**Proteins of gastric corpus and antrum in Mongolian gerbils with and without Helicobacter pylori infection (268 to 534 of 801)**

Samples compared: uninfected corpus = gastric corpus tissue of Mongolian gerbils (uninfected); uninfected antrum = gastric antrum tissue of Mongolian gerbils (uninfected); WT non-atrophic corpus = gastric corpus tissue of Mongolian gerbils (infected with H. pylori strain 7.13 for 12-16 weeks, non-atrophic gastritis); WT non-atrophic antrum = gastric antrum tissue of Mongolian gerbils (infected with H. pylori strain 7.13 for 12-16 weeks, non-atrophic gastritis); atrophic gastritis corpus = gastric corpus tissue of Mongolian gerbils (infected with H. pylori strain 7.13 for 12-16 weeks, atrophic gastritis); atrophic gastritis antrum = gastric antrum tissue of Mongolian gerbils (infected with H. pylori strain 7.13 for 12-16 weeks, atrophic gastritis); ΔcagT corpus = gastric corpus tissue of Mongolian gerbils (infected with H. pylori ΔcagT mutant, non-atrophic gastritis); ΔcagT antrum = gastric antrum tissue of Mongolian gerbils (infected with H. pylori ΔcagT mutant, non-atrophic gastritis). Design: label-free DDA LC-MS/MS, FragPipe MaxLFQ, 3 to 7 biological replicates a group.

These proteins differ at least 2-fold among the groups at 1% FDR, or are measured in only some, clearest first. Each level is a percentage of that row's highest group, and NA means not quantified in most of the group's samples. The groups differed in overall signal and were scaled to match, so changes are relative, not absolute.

Gene or accession	Protein	Organism	uninfected corpus	uninfected antrum	WT non-atrophic corpus	WT non-atrophic antrum	atrophic gastritis corpus	atrophic gastritis antrum	ΔcagT corpus	ΔcagT antrum
XP_021507811.1	V-type proton ATPase subunit B, brain isoform		60	39	63	49	90	100	65	46
XP_021508759.1	plastin-1		36	81	25	85	34	32	30	100
XP_021518856.1	NADH dehydrogenase [ubiquinone] iron-sulfur protein 4, mitochondrial-like		56	NA	100	19	26	NA	99	23
XP_021516418.1	pregnancy zone protein-like		24	22	28	43	70	100	25	34
XP_021503634.1	aldehyde dehydrogenase X, mitochondrial		43	100	NA	66	NA	25	NA	56
XP_021494852.1	centromere protein V		76	63	100	50	33	29	82	58
XP_021492860.1	adenylate kinase 2, mitochondrial isoform X1		68	38	100	34	50	39	90	44
XP_021505986.1	dehydrogenase/reductase SDR family member 4		71	57	100	40	35	25	82	60
XP_021484826.1	gastrokine-1-like		34	42	38	47	21	9	19	100
XP_021519572.1	fructose-bisphosphate aldolase B		79	22	100	NA	NA	NA	89	12
XP_021490288.1	fibrinogen beta chain		17	24	30	48	94	100	27	66
XP_021510126.1	integrin alpha-V		65	100	NA	100	54	72	34	90
XP_021515022.1	anion exchange protein 2 isoform X1		96	15	99	NA	17	NA	100	NA
XP_021484080.1	voltage-dependent calcium channel subunit alpha-2/delta-1-like, partial		29	100	NA	57	NA	28	NA	57
XP_021517569.1	GTPase IMAP family member 4-like		NA	NA	NA	16	75	100	NA	NA
XP_021514240.1	epiplakin		52	98	47	80	46	59	36	100
XP_021481952.1	dihydropyrimidinase-related protein 3-like		27	86	21	100	34	70	35	63
XP_021498813.1	ADP-ribosylation factor		79	40	100	39	75	51	84	32
XP_021488326.1	murinoglobulin-2-like		31	24	34	73	80	100	35	50
XP_021511562.1	heat shock 70 kDa protein 1A isoform X1		65	100	52	99	33	44	73	97
Slc25a5	ADP/ATP translocase 2	Rattus norvegicus	69	36	87	32	47	37	100	31
XP_021514346.1	plectin isoform X13		45	100	42	87	42	61	40	82
XP_021507239.1	bifunctional purine biosynthesis protein PURH		53	84	40	91	89	100	45	78
XP_021499984.1	small integral membrane protein 20		73	NA	100	25	32	NA	76	NA
XP_021498574.1	plasma protease C1 inhibitor		NA	NA	NA	30	74	100	NA	27
XP_021495148.1	adenylyl cyclase-associated protein 1 isoform X1		48	73	39	73	78	100	48	69
XP_021519247.1	propionyl-CoA carboxylase beta chain, mitochondrial, partial		61	19	100	NA	15	NA	94	NA
XP_021495684.1	gastricsin		42	NA	100	NA	12	NA	72	NA
XP_021509034.1	stress-70 protein, mitochondrial		77	43	100	48	49	38	88	49
XP_021500777.1	isocitrate dehydrogenase		79	27	100	26	26	20	83	30
XP_021511514.1	tenascin-X-like, partial		62	100	29	100	NA	NA	77	99
ube2i	SUMO-conjugating enzyme UBC9	Xenopus tropicalis	48	NA	NA	55	100	89	35	65
XP_021505016.1	heat shock protein beta-1		44	85	23	100	24	51	66	67
XP_021501393.1	spectrin alpha chain, non-erythrocytic 1 isoform X4		90	81	100	72	53	42	92	91
XP_021498648.1	vinculin isoform X1		44	100	31	85	29	54	48	66
XP_021493972.1	talin-2 isoform X2		49	100	43	75	33	44	46	58
XP_021518529.1	laminin subunit beta-2		42	100	24	82	18	41	42	65
XP_021507131.1	nucleolar RNA helicase 2		25	36	22	60	100	82	27	52
XP_021514664.1	signal peptidase complex subunit 2		74	25	100	36	72	64	91	27
XP_006974942.1	MOB-like protein phocein		63	46	99	41	35	26	100	36
XP_021512301.1	ferritin light chain		32	29	46	31	50	100	27	32
Psma2	Proteasome subunit alpha type-2	Mus musculus	46	54	43	74	100	92	48	57
XP_021482200.1	retinal dehydrogenase 1		45	76	43	68	31	19	46	100
XP_021496876.1	bifunctional coenzyme A synthase		60	NA	100	NA	43	30	67	NA
XP_021510744.1	protein kinase C delta-binding protein		40	100	32	82	NA	20	64	87
XP_021502594.1	spectrin beta chain, non-erythrocytic 1 isoform X2		89	89	100	80	57	45	94	97
XP_021518265.1	cytochrome b-245 heavy chain		NA	NA	NA	22	61	100	NA	NA
XP_021490883.1	transketolase		47	37	43	57	77	100	50	58
XP_021519321.1	carbonic anhydrase 2		61	63	86	73	55	22	74	100
XP_021510880.1	L-lactate dehydrogenase A chain		48	54	40	64	83	100	44	57
XP_021513447.1	valacyclovir hydrolase		85	70	100	48	40	28	91	44
XP_021514391.1	protein NDRG1		90	NA	100	36	47	57	88	NA
XP_021508848.1	maleylacetoacetate isomerase isoform X1		81	NA	100	NA	31	24	88	NA
XP_021484872.1	alpha-1-antitrypsin		18	22	19	30	38	100	19	36
XP_021492715.1	tyrosine--tRNA ligase, cytoplasmic isoform X1		70	34	70	48	92	100	64	35
XP_021486361.1	neuroblast differentiation-associated protein AHNAK-like, partial		83	100	34	64	20	26	32	81
XP_021483350.1	collagen alpha-1(XI) chain, partial		100	84	76	52	50	30	94	73
XP_021493434.1	ATP synthase subunit beta, mitochondrial		75	49	100	29	28	21	98	28
XP_021489718.1	ras-related protein R-Ras isoform X1		45	100	23	66	19	43	36	52
XP_021497873.1	apolipoprotein E		28	NA	36	NA	63	100	27	32
XP_021483058.1	transcription factor A, mitochondrial-like		59	34	100	31	30	NA	84	41
XP_021514417.1	plakophilin-2 isoform X1		60	100	50	65	44	29	49	92
XP_021515044.1	hypoxia up-regulated protein 1		78	37	100	47	98	71	91	41
XP_021512150.1	peroxiredoxin-6		63	41	100	45	47	31	92	59
XP_021483501.1	alpha-parvin		62	100	35	74	23	45	40	58
XP_021489310.1	protein enabled homolog isoform X1		40	100	31	97	29	57	42	42
XP_021512463.1	V-type proton ATPase catalytic subunit A, partial		69	50	66	55	89	100	67	44
XP_021493178.1	voltage-dependent anion-selective channel protein 2		72	40	95	36	47	38	100	40
XP_021509715.1	protein transport protein Sec24D-like, partial		57	NA	95	43	100	75	74	35
XP_021507343.1	reticulon-4 isoform X1		59	97	36	91	53	87	54	100
XP_021488773.1	thioredoxin domain-containing protein 5		46	35	58	63	77	100	58	50
XP_021518043.1	dystrobrevin alpha		100	72	100	44	29	22	95	35
XP_021503497.1	endonuclease		55	NA	100	NA	36	20	67	NA
XP_021507504.1	neuroblast differentiation-associated protein AHNAK isoform X1		82	100	31	66	25	28	40	85
XP_021513608.1	3-ketoacyl-CoA thiolase, mitochondrial		87	52	100	31	46	27	73	66
XP_021506438.1	long-chain-fatty-acid--CoA ligase 1 isoform X1		88	36	100	30	32	NA	92	37
XP_021508566.1	MICOS complex subunit Mic19-like		61	NA	100	NA	18	NA	98	NA
XP_021482505.1	cordon-bleu protein-like 1		95	17	76	NA	18	NA	100	16
XP_021501306.1	ATP synthase subunit e, mitochondrial		80	NA	100	NA	24	NA	80	21
XP_021516402.1	junction plakoglobin		90	86	68	70	49	34	63	100
XP_021510454.1	extended synaptotagmin-1		45	81	27	88	64	100	38	74
XP_021499614.1	galectin-4		25	28	18	100	40	32	20	96
XP_021513038.1	myb-binding protein 1A		41	55	38	66	79	100	46	64
XP_021487307.1	acylcarnitine hydrolase-like isoform X1		26	76	NA	69	27	20	30	100
XP_021499598.1	alpha-actinin-4 isoform X1		91	61	100	56	49	42	100	63
XP_021484979.1	MICOS complex subunit MIC27		84	50	93	NA	37	31	100	39
XP_021495535.1	protein ABHD14B		99	73	91	50	46	32	100	78
XP_021504449.1	cytosolic non-specific dipeptidase		28	35	41	39	92	100	41	31
XP_021508456.1	leucine-rich PPR motif-containing protein, mitochondrial		55	37	100	37	43	33	76	53
XP_021482728.1	pyruvate dehydrogenase E1 component subunit alpha, somatic form, mitochondrial		75	57	100	41	33	30	91	63
XP_021510747.1	integrin-linked protein kinase isoform X1		45	95	39	100	32	52	55	73
XP_021513977.1	enoyl-[acyl-carrier-protein] reductase, mitochondrial isoform X1		64	NA	100	NA	NA	NA	69	24
XP_021487155.1	hydroxymethylglutaryl-CoA lyase, mitochondrial isoform X1		36	NA	100	18	27	NA	76	24
XP_021510351.1	lactotransferrin		NA	NA	NA	25	51	100	NA	NA
XP_021503007.1	pyruvate dehydrogenase E1 component subunit beta, mitochondrial		79	48	100	32	37	22	96	33
XP_021495916.1	glutathione S-transferase omega-1		78	79	64	76	58	35	64	100
XP_021491446.1	glycerol-3-phosphate dehydrogenase 1-like protein		76	81	70	70	44	37	69	100
XP_021489181.1	alpha-actinin-1 isoform X1		50	100	28	100	35	58	48	68
XP_021506651.1	band 4.1-like protein 1 isoform X5		98	NA	100	32	29	NA	92	42
XP_021488362.1	adipocyte enhancer-binding protein 1 isoform X1		NA	80	29	NA	45	53	NA	100
XP_021489475.1	prolargin		47	86	41	61	36	31	30	100
XP_021485423.1	plastin-3		80	NA	67	NA	44	28	100	NA
XP_021489798.1	isochorismatase domain-containing protein 1		57	100	40	79	21	39	42	76
XP_021510224.1	laminin subunit alpha-2		86	100	92	56	34	35	88	65
XP_021517331.1	calponin-3		91	57	99	46	41	44	100	34
XP_021501272.1	succinate--CoA ligase		89	49	100	34	35	23	92	44
XP_021506483.1	pyridoxal-dependent decarboxylase domain-containing protein 1 isoform X4		53	35	55	50	100	57	46	42
XP_021513365.1	beta-1,4 N-acetylgalactosaminyltransferase 1 isoform X1		NA	NA	NA	NA	100	34	NA	NA
XP_021489794.1	solute carrier family 12 member 2 isoform X1		100	37	92	29	69	46	92	33
Rala	Ras-related protein Ral-A	Mus musculus	96	92	100	97	55	47	87	79
XP_021496207.1	RNA-binding protein 12 isoform X6		NA	50	NA	59	87	100	36	53
XP_021511761.1	histone H1.5 isoform X1		46	60	33	72	81	100	37	74
XP_021510977.1	laminin subunit alpha-2-like, partial		73	100	90	67	35	42	83	72
XP_021485341.1	murinoglobulin-2-like		36	44	40	71	73	100	28	67
XP_021487507.1	ATP synthase subunit gamma, mitochondrial isoform X1		66	34	90	27	27	34	100	22
XP_021495151.1	stromal membrane-associated protein 2		45	NA	52	59	94	100	49	47
XP_021516500.1	MICOS complex subunit MIC26		76	28	97	NA	53	NA	100	NA
XP_021518899.1	protein disulfide-isomerase A4		44	42	56	52	100	93	45	53
XP_021518495.1	copine-3 isoform X1		44	NA	36	56	68	100	37	NA
XP_021499908.1	peptidyl-prolyl cis-trans isomerase B		81	40	100	43	75	58	81	44
XP_021491478.1	elongation factor Tu, mitochondrial		69	49	100	35	36	31	65	40
XP_021490047.1	aldose 1-epimerase		84	56	100	42	46	37	93	57
XP_021486607.1	integrin beta-2		NA	NA	NA	22	56	100	NA	NA
XP_021507246.1	LETM1 and EF-hand domain-containing protein 1, mitochondrial		75	40	100	33	42	33	100	47
XP_021518187.1	laminin subunit alpha-4		49	100	34	91	29	42	51	73
XP_021499237.1	keratin, type II cytoskeletal 8		76	100	71	65	50	34	48	90
XP_021488640.1	lon protease homolog, mitochondrial		49	NA	100	27	33	28	50	33
XP_021499229.1	keratin, type I cytoskeletal 18		100	71	91	47	39	33	81	80
XP_021497943.1	peroxiredoxin-5, mitochondrial		85	47	100	45	52	57	89	42
Csrp2	Cysteine and glycine-rich protein 2	Mus musculus	97	78	98	60	44	35	100	60
XP_021507864.1	gamma-adducin isoform X1		63	100	51	75	50	46	68	96
XP_021489306.1	calpain-2 catalytic subunit		53	98	49	95	64	72	55	100
XP_021504158.1	ras suppressor protein 1		65	100	38	95	33	59	51	67
XP_021491327.1	cytochrome b-c1 complex subunit 2, mitochondrial		77	53	88	33	33	23	100	38
XP_021483842.1	sulfotransferase family cytosolic 1B member 1		76	55	74	89	44	30	76	100
XP_021515822.1	integrin alpha-7 isoform X1		31	100	NA	93	NA	21	24	40
XP_021515357.1	transmembrane emp24 domain-containing protein 9		70	NA	100	44	78	54	74	38
XP_021497853.1	basal cell adhesion molecule		50	100	NA	39	24	41	50	60
XP_021502012.1	laminin subunit alpha-5		44	100	28	84	26	53	43	59
XP_021506906.1	protein diaphanous homolog 1 isoform X1		41	NA	NA	67	83	100	NA	69
XP_021503417.1	plasminogen isoform X1		43	48	27	60	70	100	NA	66
XP_021490308.1	unconventional myosin-Ic isoform X3		73	100	55	72	30	45	61	64
XP_021520554.1	tubulin alpha-4A chain		77	43	100	42	48	30	83	47
XP_021510763.1	hemopexin		NA	NA	18	34	55	100	20	49
XP_021508100.1	SUN domain-containing protein 2 isoform X1		49	97	34	75	57	100	46	65
XP_021491125.1			49	95	46	83	57	100	40	79
XP_021482607.1	55 kDa erythrocyte membrane protein		99	50	99	50	52	43	100	53
MYL9	Myosin regulatory light polypeptide 9	Pongo abelii	NA	100	28	71	NA	34	NA	76
XP_021482429.1	collagen alpha-1(XII) chain, partial		50	88	36	87	38	32	32	100
XP_021514313.1	dihydrolipoyllysine-residue acetyltransferase component of pyruvate dehydrogenase complex, mitochondrial		74	64	100	32	29	25	83	32
XP_021519038.1	39S ribosomal protein L41, mitochondrial		77	NA	100	NA	29	NA	80	33
XP_021487596.1	glycylpeptide N-tetradecanoyltransferase 1		64	49	69	61	89	100	66	58
XP_021518919.1	zinc finger protein 22		58	91	66	NA	35	40	49	100
XP_021484172.1	desmoglein-2-like, partial		54	78	51	53	41	26	54	100
XP_021488536.1	laminin subunit gamma-1		52	100	39	79	30	46	51	67
XP_021507745.1	enoyl-CoA delta isomerase 2, mitochondrial isoform X1		53	34	100	56	47	41	74	63
XP_021503461.1	Golgi membrane protein 1 isoform X1		41	58	42	68	100	63	28	68
XP_021488095.1	coronin-7 isoform X3		65	NA	37	NA	89	100	47	NA
XP_021498494.1	adenylyl cyclase-associated protein 2 isoform X1		26	100	23	74	NA	30	NA	48
XP_021515975.1	adenylate kinase isoenzyme 1		91	98	96	68	36	29	100	75
XP_021490303.1	protein FAM162A		74	60	93	61	44	32	100	58
XP_021490289.1	fibrinogen gamma chain isoform X1		26	46	33	48	100	98	25	76
XP_021513452.1	redox-regulatory protein FAM213A isoform X1		80	93	58	60	34	31	66	100
XP_021516844.1	endoplasmin		60	44	69	63	100	98	64	50
XP_021519083.1	integrin alpha-1, partial		56	100	36	85	27	52	46	74
XP_021501429.1	cTAGE family member 5 isoform X1		73	NA	100	46	75	43	86	40
XP_021508623.1	lipopolysaccharide-responsive and beige-like anchor protein isoform X1		87	NA	94	NA	65	46	100	45
XP_021496628.1	START domain-containing protein 10		66	47	95	41	53	26	100	47
XP_021491664.1	glutamate dehydrogenase 1, mitochondrial		69	57	100	48	42	39	84	47
XP_021517416.1	delta-sarcoglycan, partial		40	100	NA	56	NA	27	32	52
XP_021514408.1	5-oxoprolinase isoform X1		100	82	78	66	41	49	96	74
XP_021513009.1	protein phosphatase 1 regulatory subunit 12C isoform X1		34	100	17	77	NA	32	34	85
XP_021510354.1	dihydropyrimidinase-related protein 2 isoform X1		32	62	40	100	38	59	52	69
XP_021514799.1	proteasome subunit alpha type-6		48	64	44	64	87	100	47	NA
XP_021516808.1	carnitine O-palmitoyltransferase 2, mitochondrial		75	44	93	33	44	33	100	51
XP_021496841.1	cytochrome c oxidase assembly factor 3 homolog, mitochondrial		91	41	100	31	39	NA	99	NA
XP_021498041.1	PRA1 family protein 3		43	79	41	78	99	100	33	93
XP_021505579.1	protein FAM3D isoform X1		30	NA	35	NA	100	43	NA	50
XP_021497357.1	actin, gamma-enteric smooth muscle		35	89	24	100	20	45	42	69
XP_021506330.1	flavin reductase (NADPH)		62	88	61	74	54	45	63	100
XP_021494435.1	serpin B10 isoform X1		NA	NA	NA	NA	46	100	NA	NA
XP_021501318.1	fatty acid-binding protein, adipocyte		49	41	41	25	18	NA	48	100
XP_021498801.1	isocitrate dehydrogenase		80	40	100	38	41	31	95	51
XP_021492499.1	destrin		47	100	35	100	34	50	59	74
XP_021483297.1	vimentin		45	88	46	100	60	89	49	99
NP_001230981.1	guanine nucleotide-binding protein		75	100	68	94	42	58	64	79
XP_021492486.1	protein transport protein Sec23B isoform X1		70	40	85	47	100	70	79	43
XP_021493193.1	ATP-dependent (S)-NAD(P)H-hydrate dehydratase isoform X1		65	NA	100	46	51	31	76	55
XP_021506088.1	CD2-associated protein		100	60	96	60	73	33	94	99
XP_021508616.1	heat shock 70 kDa protein 4L		62	100	61	87	35	45	61	68
XP_021516111.1	T-cell-specific guanine nucleotide triphosphate-binding protein 1-like		NA	NA	NA	44	100	93	NA	NA
XP_021498583.1	catenin delta-1 isoform X7		91	61	100	69	70	46	86	93
XP_021495109.1	sodium/potassium-transporting ATPase subunit beta-1		73	40	73	54	100	73	85	51
XP_021515490.1	aspartyl/asparaginyl beta-hydroxylase isoform X1		62	100	53	90	55	78	47	88
XP_021491468.1	integrin beta-4 isoform X2		40	89	NA	73	47	40	NA	100
XP_021513693.1	methyltransferase-like protein 7A		82	79	73	85	43	41	98	100
XP_021506879.1	xanthine dehydrogenase/oxidase isoform X1		NA	NA	NA	27	55	100	NA	NA
XP_021508661.1	protein phosphatase 1 regulatory subunit 12A isoform X1		47	100	30	85	28	51	51	48
XP_021503394.1	integrin beta-1		62	100	43	97	35	53	53	71
XP_021498573.1	thioredoxin-related transmembrane protein 2		79	NA	100	NA	59	42	95	NA
XP_008826411.1	protein S100-A10		33	50	23	63	NA	41	NA	100
XP_021502150.1	catenin alpha-1		90	59	100	71	69	42	83	100
XP_021512744.1	presequence protease, mitochondrial isoform X1		79	63	100	61	63	43	87	65
XP_021487705.1	D-2-hydroxyglutarate dehydrogenase, mitochondrial isoform X1		74	NA	100	27	47	NA	62	34
XP_021517972.1	26S proteasome non-ATPase regulatory subunit 10 isoform X1		NA	100	NA	83	40	50	NA	69
XP_011735389.1	ras-related protein Rap-1A isoform X3		52	85	41	100	38	49	65	83
XP_021518327.1	dihydropyrimidinase-related protein 3-like, partial		34	67	NA	100	27	56	42	67
XP_021518319.1	dystroglycan		100	76	74	82	38	47	74	88
XP_021506062.1	PC4 and SFRS1-interacting protein isoform X1		62	100	NA	58	29	35	43	63
XP_021511542.1	chloride intracellular channel protein 1		57	70	48	73	86	100	53	84
XP_021520029.1	actin-related protein 2/3 complex subunit 2		52	48	50	56	81	100	49	57
XP_021499362.1	alpha-adducin isoform X1		61	100	47	74	58	57	45	85
XP_021484010.1	moesin, partial		44	50	47	64	73	100	59	50
XP_021509721.1	vesicle-associated membrane protein 8		100	47	90	46	74	65	83	48
XP_021510793.1	protein kinase C beta type		NA	92	NA	100	33	67	NA	60
XP_021487874.1	enhancer of mRNA-decapping protein 4 isoform X1		61	54	45	68	89	100	62	65
XP_021497443.1	glucose-6-phosphate isomerase		48	73	44	88	72	100	57	72
XP_021507057.1	anterior gradient protein 2 homolog		33	44	37	57	100	48	28	57
XP_021489322.1	lamin-B receptor		NA	NA	NA	46	98	100	NA	NA
XP_021484182.1	tyrosine-protein kinase Lyn-like, partial		NA	NA	38	70	100	97	38	55
XP_021504614.1	programmed cell death protein 4		38	71	42	71	43	36	47	100
XP_021507968.1	protein NDRG2 isoform X1		92	80	97	71	39	NA	100	51
XP_021512431.1	antithrombin-III		49	80	NA	NA	93	100	30	31
XP_021505279.1	proteasome subunit alpha type-1		52	60	48	78	89	100	59	69
XP_021503753.1	N-acetylgalactosaminyltransferase 7 isoform X1		28	NA	32	56	100	59	34	62
RAB11A	Ras-related protein Rab-11A	Canis lupus	100	52	90	47	57	47	91	52
Phb1	Prohibitin 1	Mus musculus	70	53	100	50	52	42	85	53
XP_021496189.1	glutathione synthetase		37	58	35	74	56	39	38	100
XP_021483979.1	utrophin-like, partial		96	90	100	78	50	49	90	92
XP_021512842.1	high mobility group nucleosome-binding domain-containing protein 3 isoform X1		100	34	91	36	NA	NA	65	46
XP_021487718.1	vigilin		75	36	100	46	70	53	83	41
XP_021489775.1	retinoic acid-induced protein 3		62	NA	100	NA	21	NA	73	NA
Mtpn	Myotrophin	Mus musculus	NA	NA	37	NA	84	100	NA	NA
XP_021487947.1	peroxiredoxin-2		62	36	100	43	49	39	86	49
XP_021500817.1	cystathionine beta-synthase isoform X1		64	57	100	57	96	45	89	40
XP_021513092.1	proteasome subunit beta type-1		48	55	49	75	100	98	52	62
XP_021511494.1	ATP-dependent 6-phosphofructokinase, muscle type		89	100	91	69	30	33	91	61
XP_021503253.1	lysine--tRNA ligase isoform X2		43	NA	74	66	100	90	62	58
XP_021504302.1	general vesicular transport factor p115 isoform X1		74	50	100	48	79	55	89	53
XP_021508078.1	vacuolar protein sorting-associated protein 4B		55	68	48	85	96	100	53	75
XP_021502727.1	S-formylglutathione hydrolase		NA	100	NA	73	38	43	50	90
XP_021492351.1	ladinin-1		83	NA	99	NA	36	NA	100	58
XP_021514767.1	thioredoxin-dependent peroxide reductase, mitochondrial		66	NA	100	NA	34	23	75	NA
XP_021504168.1	sodium/potassium-transporting ATPase subunit alpha-1		69	48	76	57	100	74	77	51
XP_021507099.1	clathrin interactor 1 isoform X3		100	55	75	50	95	75	86	58
XP_021500807.1	disks large homolog 1 isoform X2		100	78	90	57	61	45	94	74
XP_021513946.1	catenin beta-1		85	72	85	74	73	47	86	100
XP_021508370.1	unconventional myosin-XVIIIa-like isoform X1		84	39	100	38	44	NA	85	52
XP_021514805.1	serum albumin-like		38	48	55	93	52	100	64	66
XP_021514111.1	talin-1 isoform X1		59	99	35	100	49	72	59	68
XP_021495526.1	aminoacylase-1 isoform X1		71	100	98	81	48	59	90	91
XP_005076622.1	F-actin-capping protein subunit alpha-1		48	60	54	71	78	100	54	71
XP_021488294.1	V-type proton ATPase subunit E 1		59	NA	59	58	95	100	88	48
XP_021488414.1	cytochrome b-c1 complex subunit 9		75	NA	90	NA	28	NA	100	35
XP_021505418.1	neuroplastin isoform X1		50	100	32	90	NA	36	NA	87
XP_021513718.1	prolow-density lipoprotein receptor-related protein 1		58	77	45	100	68	85	39	86
XP_021481951.1	keratin, type I cytoskeletal 19		47	84	41	61	43	38	42	100
XP_021498793.1	nucleoside diphosphate kinase B		81	48	100	45	51	45	89	46
XP_021505521.1	protein disulfide-isomerase A3		47	45	59	59	100	86	44	63
XP_021502206.1			51	55	46	65	100	80	54	61
XP_021513965.1	protein 4.1 isoform X1		90	NA	88	45	71	49	100	51
XP_021509768.1	ribosomal L1 domain-containing protein 1		48	NA	46	65	91	100	51	70
XP_021507051.1	basic leucine zipper and W2 domain-containing protein 2		51	99	45	100	88	100	45	79
XP_021497303.1	leucine-rich repeat-containing protein 59		66	31	78	58	100	83	56	34
XP_021484447.1	28S ribosomal protein S6, mitochondrial		83	NA	100	NA	63	44	93	NA
XP_021501442.1	protein transport protein Sec23A		54	87	47	77	88	100	58	77
XP_021501852.1	plakophilin-3 isoform X1		60	NA	35	75	53	NA	86	100